# Polar metabolite levels in human hepatocellular carcinoma, intrahepatic cholangiocarcinoma and adjacent non-tumor liver

Tumors and the surrounding non-tumor liver were taken from patients who underwent surgery for either hepatocellular carcinoma, which arises from hepatocytes, or intrahepatic cholangiocarcinoma, which arises from bile duct epithelium. Charged metabolites were measured by capillary electrophoresis time-of-flight mass spectrometry in positive ion mode. Each compound's level is compared across the two tumor types and their matched non-tumor tissues.

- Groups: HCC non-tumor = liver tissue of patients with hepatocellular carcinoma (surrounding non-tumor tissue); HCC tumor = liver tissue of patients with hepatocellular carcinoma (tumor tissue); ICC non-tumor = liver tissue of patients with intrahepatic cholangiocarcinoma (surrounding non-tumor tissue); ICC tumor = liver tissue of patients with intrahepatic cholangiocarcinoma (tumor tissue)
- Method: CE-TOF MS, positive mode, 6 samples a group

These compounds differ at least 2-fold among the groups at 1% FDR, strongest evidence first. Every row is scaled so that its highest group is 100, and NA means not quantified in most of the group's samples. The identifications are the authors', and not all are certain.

Arginine: HCC non-tumor = 3, HCC tumor = 11, ICC non-tumor = 4, ICC tumor = 100; Guanidinosuccinic acid: HCC non-tumor = 100, HCC tumor = 6, ICC non-tumor = 50, ICC tumor = 9; Taurine: HCC non-tumor = 14, HCC tumor = 32, ICC non-tumor = 15, ICC tumor = 100; Pyridoxamine 5'-phosphate: HCC non-tumor = 83, HCC tumor = 21, ICC non-tumor = 100, ICC tumor = 18; S-Methylglutathione: HCC non-tumor = 66, HCC tumor = 11, ICC non-tumor = 100, ICC tumor = 16; Phe-Thr: HCC non-tumor = 55, HCC tumor = 19, ICC non-tumor = 100, ICC tumor = 38; Leu-Phe: HCC non-tumor = 36, HCC tumor = 20, ICC non-tumor = 100, ICC tumor = 45; Thr-Tyr or Tyr-Thr: HCC non-tumor = 41, HCC tumor = 23, ICC non-tumor = 100, ICC tumor = 50; Ile-Asp or Leu-Asp: HCC non-tumor = 37, HCC tumor = 27, ICC non-tumor = 72, ICC tumor = 100; Ile-Ala or Leu-Ala: HCC non-tumor = 26, HCC tumor = 30, ICC non-tumor = 65, ICC tumor = 100; Lys-Phe or Phe-Lys: HCC non-tumor = 39, HCC tumor = 26, ICC non-tumor = 100, ICC tumor = 68; Phe-Asn: HCC non-tumor = 28, HCC tumor = 48, ICC non-tumor = 58, ICC tumor = 100; Glu-Lys or Lys-Glu: HCC non-tumor = 51, HCC tumor = 31, ICC non-tumor = 76, ICC tumor = 100; Phe-Arg: HCC non-tumor = 52, HCC tumor = 28, ICC non-tumor = 100, ICC tumor = 45; Ile-Thr or Thr-Ile or Thr-Leu: HCC non-tumor = 35, HCC tumor = 37, ICC non-tumor = 81, ICC tumor = 100; 5-Hydroxylysine: HCC non-tumor = 30, HCC tumor = 45, ICC non-tumor = 36, ICC tumor = 100; Lys-Val: HCC non-tumor = 44, HCC tumor = 29, ICC non-tumor = 100, ICC tumor = 70; Hypotaurine: HCC non-tumor = 42, HCC tumor = 36, ICC non-tumor = 34, ICC tumor = 100; Leu-Ile or Leu-Leu: HCC non-tumor = 40, HCC tumor = 35, ICC non-tumor = 100, ICC tumor = 95; Glu-Ser: HCC non-tumor = 41, HCC tumor = 45, ICC non-tumor = 62, ICC tumor = 100.

Arginine is far higher in cholangiocarcinoma (100) than in the other three tissues (3–11), consistent with the loss of hepatocytes, which break down arginine through high arginase activity; taurine, hypotaurine and 5-hydroxylysine also peak in cholangiocarcinoma. Pyridoxamine 5'-phosphate, S-methylglutathione and guanidinosuccinic acid are markedly higher in both non-tumor tissues than in either tumor. Non-tumor liver from these two patient groups may differ in background disease such as hepatitis or cirrhosis, and that may underlie some differences between them.